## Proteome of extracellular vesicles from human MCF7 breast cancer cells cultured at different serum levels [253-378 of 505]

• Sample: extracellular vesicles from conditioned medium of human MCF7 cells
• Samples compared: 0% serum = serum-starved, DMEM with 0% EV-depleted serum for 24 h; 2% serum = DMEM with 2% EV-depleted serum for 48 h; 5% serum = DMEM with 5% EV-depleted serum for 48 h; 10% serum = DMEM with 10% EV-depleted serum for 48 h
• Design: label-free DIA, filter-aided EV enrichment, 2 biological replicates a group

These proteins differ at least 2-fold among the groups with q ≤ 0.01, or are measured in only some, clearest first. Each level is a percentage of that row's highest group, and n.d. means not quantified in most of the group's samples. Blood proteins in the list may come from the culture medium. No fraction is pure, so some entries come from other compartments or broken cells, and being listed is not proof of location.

• S100A8 Protein S100-A8: 0% serum = 100, 2% serum = 16, 5% serum = 10, 10% serum = 14
• AIMP1 Aminoacyl tRNA synthase complex-interacting multifunctional protein 1: 0% serum = 100, 2% serum = 11, 5% serum = n.d., 10% serum = 23
• RPS6 Small ribosomal subunit protein eS6: 0% serum = 100, 2% serum = 25, 5% serum = 20, 10% serum = 34
• SLC7A1 High affinity cationic amino acid transporter 1: 0% serum = 11, 2% serum = 76, 5% serum = 74, 10% serum = 100
• HRAS GTPase HRas: 0% serum = 17, 2% serum = 100, 5% serum = 94, 10% serum = 100
• HSPA8 Heat shock cognate 71 kDa protein: 0% serum = 100, 2% serum = 20, 5% serum = 19, 10% serum = 20
• GLA Alpha-galactosidase A: 0% serum = 100, 2% serum = 20, 5% serum = n.d., 10% serum = 15
• CD59 CD59 glycoprotein: 0% serum = 11, 2% serum = 100, 5% serum = 60, 10% serum = 76
• CCDC9 Coiled-coil domain-containing protein 9: 0% serum = 13, 2% serum = 59, 5% serum = 83, 10% serum = 100
• COPA Coatomer subunit alpha: 0% serum = 100, 2% serum = 24, 5% serum = 16, 10% serum = 19
• PPP2R2A Serine/threonine-protein phosphatase 2A 55 kDa regulatory subunit B alpha isoform: 0% serum = 100, 2% serum = 16, 5% serum = 19, 10% serum = 14
• PPP1CA Serine/threonine-protein phosphatase PP1-alpha catalytic subunit: 0% serum = 100, 2% serum = 16, 5% serum = 16, 10% serum = 23
• PKM Pyruvate kinase PKM: 0% serum = 100, 2% serum = 18, 5% serum = 16, 10% serum = 16
• AP2B1 AP-2 complex subunit beta: 0% serum = 100, 2% serum = 21, 5% serum = 20, 10% serum = 26
• CLIC1 Chloride intracellular channel protein 1: 0% serum = 100, 2% serum = 19, 5% serum = 21, 10% serum = 25
• SLC1A5 Neutral amino acid transporter B(0): 0% serum = 17, 2% serum = 99, 5% serum = 86, 10% serum = 100
• RPA1 Replication protein A 70 kDa DNA-binding subunit: 0% serum = 100, 2% serum = 13, 5% serum = n.d., 10% serum = n.d.
• HSP90AA1 Heat shock protein HSP 90-alpha: 0% serum = 100, 2% serum = 20, 5% serum = 17, 10% serum = 30
• PGD 6-phosphogluconate dehydrogenase, decarboxylating: 0% serum = 100, 2% serum = 19, 5% serum = 18, 10% serum = 13
• HNRNPL Heterogeneous nuclear ribonucleoprotein L: 0% serum = 100, 2% serum = 20, 5% serum = 16, 10% serum = 20
• EIF3I Eukaryotic translation initiation factor 3 subunit I: 0% serum = 100, 2% serum = 21, 5% serum = 16, 10% serum = 24
• TSPAN13 Tetraspanin-13: 0% serum = 14, 2% serum = 63, 5% serum = 77, 10% serum = 100
• USP7 Ubiquitin carboxyl-terminal hydrolase 7: 0% serum = 100, 2% serum = 21, 5% serum = 20, 10% serum = 17
• NHSL3 NHS-like protein 3: 0% serum = 14, 2% serum = 86, 5% serum = 99, 10% serum = 100
• GNAI2 Guanine nucleotide-binding protein G(i) subunit alpha-2: 0% serum = 19, 2% serum = 98, 5% serum = 73, 10% serum = 100
• EIF3E Eukaryotic translation initiation factor 3 subunit E: 0% serum = 100, 2% serum = 30, 5% serum = 11, 10% serum = 21
• APOE Apolipoprotein E: 0% serum = 16, 2% serum = 50, 5% serum = 100, 10% serum = 86
• COPG1 Coatomer subunit gamma-1: 0% serum = 100, 2% serum = 20, 5% serum = 12, 10% serum = 12
• AHCY Adenosylhomocysteinase: 0% serum = 100, 2% serum = 20, 5% serum = 19, 10% serum = 26
• SULF2 Extracellular sulfatase Sulf-2: 0% serum = 18, 2% serum = 100, 5% serum = 82, 10% serum = 85
• ACO1 Cytoplasmic aconitate hydratase: 0% serum = 100, 2% serum = n.d., 5% serum = 14, 10% serum = 52
• CCT4 T-complex protein 1 subunit delta: 0% serum = 100, 2% serum = 22, 5% serum = 21, 10% serum = 16
• SRSF7 Serine/arginine-rich splicing factor 7: 0% serum = 100, 2% serum = 89, 5% serum = 20, 10% serum = 20
• ALAD Delta-aminolevulinic acid dehydratase: 0% serum = 24, 2% serum = 100, 5% serum = 31, 10% serum = 14
• PRKDC DNA-dependent protein kinase catalytic subunit: 0% serum = 100, 2% serum = 17, 5% serum = 21, 10% serum = 27
• CORO1A Coronin-1A: 0% serum = 100, 2% serum = 17, 5% serum = n.d., 10% serum = 20
• PRKAR1A cAMP-dependent protein kinase type I-alpha regulatory subunit: 0% serum = 100, 2% serum = n.d., 5% serum = n.d., 10% serum = 13
• PSMD14 26S proteasome non-ATPase regulatory subunit 14: 0% serum = 100, 2% serum = 17, 5% serum = 18, 10% serum = 36
• DDB1 DNA damage-binding protein 1: 0% serum = 100, 2% serum = 25, 5% serum = 20, 10% serum = 19
• ARPC1B Actin-related protein 2/3 complex subunit 1B: 0% serum = 100, 2% serum = 18, 5% serum = 20, 10% serum = 18
• EEF1G Elongation factor 1-gamma: 0% serum = 100, 2% serum = 23, 5% serum = 18, 10% serum = 23
• CLDN3 Claudin-3: 0% serum = 14, 2% serum = 85, 5% serum = 73, 10% serum = 100
• EEF1B2 Elongation factor 1-beta: 0% serum = 100, 2% serum = 26, 5% serum = 19, 10% serum = 30
• RPS11 Small ribosomal subunit protein uS17: 0% serum = 100, 2% serum = 51, 5% serum = 19, 10% serum = 29
• H1-4/H1-3/H1-2 Histone H1.4: 0% serum = 13, 2% serum = 47, 5% serum = 44, 10% serum = 100
• CHMP1B Charged multivesicular body protein 1b: 0% serum = 14, 2% serum = 100, 5% serum = 71, 10% serum = 75
• RPL7 Large ribosomal subunit protein uL30: 0% serum = 100, 2% serum = 26, 5% serum = 21, 10% serum = 30
• SLIRP SRA stem-loop-interacting RNA-binding protein, mitochondrial: 0% serum = 14, 2% serum = 68, 5% serum = 84, 10% serum = 100
• PLSCR3 Phospholipid scramblase 3: 0% serum = 15, 2% serum = 100, 5% serum = 81, 10% serum = 92
• CRABP2 Cellular retinoic acid-binding protein 2: 0% serum = 100, 2% serum = 27, 5% serum = 21, 10% serum = 18
• SRM Spermidine synthase: 0% serum = 100, 2% serum = 14, 5% serum = n.d., 10% serum = n.d.
• CIRBP Cold-inducible RNA-binding protein: 0% serum = 14, 2% serum = 100, 5% serum = 79, 10% serum = 89
• PSMD6 26S proteasome non-ATPase regulatory subunit 6: 0% serum = 100, 2% serum = 23, 5% serum = 13, 10% serum = n.d.
• THBS1 Thrombospondin-1: 0% serum = 100, 2% serum = 17, 5% serum = 24, 10% serum = 23
• SMC4 Structural maintenance of chromosomes protein 4: 0% serum = 100, 2% serum = n.d., 5% serum = n.d., 10% serum = 13
• CTSD Cathepsin D: 0% serum = 100, 2% serum = 23, 5% serum = 27, 10% serum = 20
• ARPC3 Actin-related protein 2/3 complex subunit 3: 0% serum = 100, 2% serum = 26, 5% serum = 17, 10% serum = 18
• PC Pyruvate carboxylase, mitochondrial: 0% serum = 14, 2% serum = 71, 5% serum = 73, 10% serum = 100
• LARP4 La-related protein 4: 0% serum = 19, 2% serum = 48, 5% serum = 100, 10% serum = 69
• PDIA6 Protein disulfide-isomerase A6: 0% serum = 100, 2% serum = 19, 5% serum = 16, 10% serum = 13
• APRT Adenine phosphoribosyltransferase: 0% serum = 100, 2% serum = 16, 5% serum = 23, 10% serum = 44
• PSMD3 26S proteasome non-ATPase regulatory subunit 3: 0% serum = 100, 2% serum = 31, 5% serum = 17, 10% serum = 30
• NRAS GTPase NRas: 0% serum = 22, 2% serum = 90, 5% serum = 80, 10% serum = 100
• COL12A1 Collagen alpha-1(XII) chain: 0% serum = 100, 2% serum = 19, 5% serum = 17, 10% serum = 29
• MYO1D Unconventional myosin-Id: 0% serum = 21, 2% serum = 91, 5% serum = 77, 10% serum = 100
• IDH1 Isocitrate dehydrogenase [NADP] cytoplasmic: 0% serum = 100, 2% serum = 21, 5% serum = 23, 10% serum = 26
• RAB5C Ras-related protein Rab-5C: 0% serum = 18, 2% serum = 78, 5% serum = 88, 10% serum = 100
• RPL36AL Ribosomal protein eL42-like: 0% serum = 100, 2% serum = 29, 5% serum = 19, 10% serum = 21
• DHX9 ATP-dependent RNA helicase A: 0% serum = 100, 2% serum = 25, 5% serum = 23, 10% serum = 32
• ARPC4 Actin-related protein 2/3 complex subunit 4: 0% serum = 100, 2% serum = 21, 5% serum = 20, 10% serum = 23
• FUCA2 Plasma alpha-L-fucosidase: 0% serum = 100, 2% serum = 15, 5% serum = n.d., 10% serum = n.d.
• ETF1 Eukaryotic peptide chain release factor subunit 1: 0% serum = 100, 2% serum = 20, 5% serum = 22, 10% serum = 20
• SEC13 Protein SEC13 homolog: 0% serum = 100, 2% serum = n.d., 5% serum = n.d., 10% serum = 16
• LMNA Prelamin-A/C: 0% serum = 100, 2% serum = 36, 5% serum = 44, 10% serum = 17
• MCM3 DNA replication licensing factor MCM3: 0% serum = 100, 2% serum = 21, 5% serum = 16, 10% serum = 25
• BAIAP2L1 BAR/IMD domain-containing adapter protein 2-like 1: 0% serum = 17, 2% serum = 59, 5% serum = 73, 10% serum = 100
• PPP2CA Serine/threonine-protein phosphatase 2A catalytic subunit alpha isoform: 0% serum = 100, 2% serum = 18, 5% serum = n.d., 10% serum = 19
• ATP6AP2 Renin receptor: 0% serum = 100, 2% serum = 22, 5% serum = n.d., 10% serum = 17
• ARRDC1 Arrestin domain-containing protein 1: 0% serum = 24, 2% serum = 100, 5% serum = 86, 10% serum = 96
• H3-7 Histone H3-7: 0% serum = 17, 2% serum = 90, 5% serum = 32, 10% serum = 100
• MGAT1 Alpha-1,3-mannosyl-glycoprotein 2-beta-N-acetylglucosaminyltransferase: 0% serum = 100, 2% serum = 42, 5% serum = n.d., 10% serum = 20
• ELAVL1 ELAV-like protein 1: 0% serum = 100, 2% serum = 24, 5% serum = 18, 10% serum = 26
• EPPK1 Epiplakin: 0% serum = 100, 2% serum = 24, 5% serum = 25, 10% serum = 21
• STX7 Syntaxin-7: 0% serum = 20, 2% serum = 70, 5% serum = 69, 10% serum = 100
• MTDH Protein LYRIC: 0% serum = 15, 2% serum = 93, 5% serum = 82, 10% serum = 100
• SEPTIN7 Septin-7: 0% serum = 100, 2% serum = 24, 5% serum = 18, 10% serum = 18
• VARS1 Valine--tRNA ligase: 0% serum = 100, 2% serum = 15, 5% serum = n.d., 10% serum = 15
• ITGB4 Integrin beta-4: 0% serum = 20, 2% serum = 82, 5% serum = 92, 10% serum = 100
• FARSB Phenylalanine--tRNA ligase beta subunit: 0% serum = 100, 2% serum = 75, 5% serum = 14, 10% serum = n.d.
• TMA7B/TMA7 Translation machinery-associated protein 7B: 0% serum = 20, 2% serum = 89, 5% serum = 87, 10% serum = 100
• ALDH16A1 Aldehyde dehydrogenase family 16 member A1: 0% serum = 100, 2% serum = 15, 5% serum = n.d., 10% serum = 19
• PSMD8 26S proteasome non-ATPase regulatory subunit 8: 0% serum = 100, 2% serum = 15, 5% serum = n.d., 10% serum = n.d.
• RACGAP1 Rac GTPase-activating protein 1: 0% serum = 20, 2% serum = 60, 5% serum = 87, 10% serum = 100
• EIF3C Eukaryotic translation initiation factor 3 subunit C: 0% serum = 100, 2% serum = 35, 5% serum = 16, 10% serum = 19
• RAB10 Ras-related protein Rab-10: 0% serum = 19, 2% serum = 100, 5% serum = 83, 10% serum = 82
• OXSR1 Serine/threonine-protein kinase OSR1: 0% serum = 100, 2% serum = 15, 5% serum = n.d., 10% serum = n.d.
• PRPF8 Pre-mRNA-processing-splicing factor 8: 0% serum = 100, 2% serum = 36, 5% serum = 16, 10% serum = 29
• MATN2 Matrilin-2: 0% serum = 22, 2% serum = 86, 5% serum = 70, 10% serum = 100
• RPSA Small ribosomal subunit protein uS2: 0% serum = 100, 2% serum = 22, 5% serum = 21, 10% serum = 32
• EEF1D Elongation factor 1-delta: 0% serum = 100, 2% serum = 19, 5% serum = 17, 10% serum = 27
• DDR1 Epithelial discoidin domain-containing receptor 1: 0% serum = 15, 2% serum = 86, 5% serum = 100, 10% serum = 93
• EIF1AX Eukaryotic translation initiation factor 1A, X-chromosomal: 0% serum = 16, 2% serum = 100, 5% serum = 46, 10% serum = 58
• RAP2B Ras-related protein Rap-2b: 0% serum = 22, 2% serum = 88, 5% serum = 78, 10% serum = 100
• HNRNPA2B1 Heterogeneous nuclear ribonucleoproteins A2/B1: 0% serum = 100, 2% serum = 48, 5% serum = 30, 10% serum = 21
• BASP1 Brain acid soluble protein 1: 0% serum = 18, 2% serum = 78, 5% serum = 81, 10% serum = 100
• CAD Multifunctional protein CAD: 0% serum = 100, 2% serum = 19, 5% serum = n.d., 10% serum = n.d.
• CD9 CD9 antigen: 0% serum = 22, 2% serum = 100, 5% serum = 74, 10% serum = 94
• HSP90AB1 Heat shock protein HSP 90-beta: 0% serum = 100, 2% serum = 21, 5% serum = 20, 10% serum = 29
• SNRNP200 U5 small nuclear ribonucleoprotein 200 kDa helicase: 0% serum = 100, 2% serum = 19, 5% serum = 15, 10% serum = 23
• QARS1 Glutamine--tRNA ligase: 0% serum = 100, 2% serum = n.d., 5% serum = 23, 10% serum = 19
• CAPZA1 F-actin-capping protein subunit alpha-1: 0% serum = 100, 2% serum = 24, 5% serum = 27, 10% serum = 27
• MDK Midkine: 0% serum = 15, 2% serum = 100, 5% serum = 85, 10% serum = 92
• ASS1 Argininosuccinate synthase: 0% serum = 100, 2% serum = 23, 5% serum = n.d., 10% serum = 22
• CCT2 T-complex protein 1 subunit beta: 0% serum = 100, 2% serum = 23, 5% serum = 22, 10% serum = 21
• RPL5 Large ribosomal subunit protein uL18: 0% serum = 100, 2% serum = 31, 5% serum = 21, 10% serum = 30
• PSMD7 26S proteasome non-ATPase regulatory subunit 7: 0% serum = 100, 2% serum = 23, 5% serum = 20, 10% serum = 48
• COPB1 Coatomer subunit beta: 0% serum = 100, 2% serum = 18, 5% serum = n.d., 10% serum = n.d.
• MLPH Melanophilin: 0% serum = 19, 2% serum = 63, 5% serum = 100, 10% serum = 89
• SNX2 Sorting nexin-2: 0% serum = 100, 2% serum = 31, 5% serum = n.d., 10% serum = 16
• EPHA7 Ephrin type-A receptor 7: 0% serum = 19, 2% serum = 97, 5% serum = 77, 10% serum = 100
• H4C1 Histone H4: 0% serum = 21, 2% serum = 86, 5% serum = 41, 10% serum = 100
• NMD3 60S ribosomal export protein NMD3: 0% serum = 100, 2% serum = 21, 5% serum = 28, 10% serum = 25
• PLPP2 Phospholipid phosphatase 2: 0% serum = 19, 2% serum = 67, 5% serum = 82, 10% serum = 100
• AP2A1 AP-2 complex subunit alpha-1: 0% serum = 100, 2% serum = 23, 5% serum = 24, 10% serum = 28
• GLB1 Beta-galactosidase: 0% serum = 100, 2% serum = 18, 5% serum = 20, 10% serum = n.d.
• PSMC1 26S proteasome regulatory subunit 4: 0% serum = 100, 2% serum = 25, 5% serum = 20, 10% serum = 29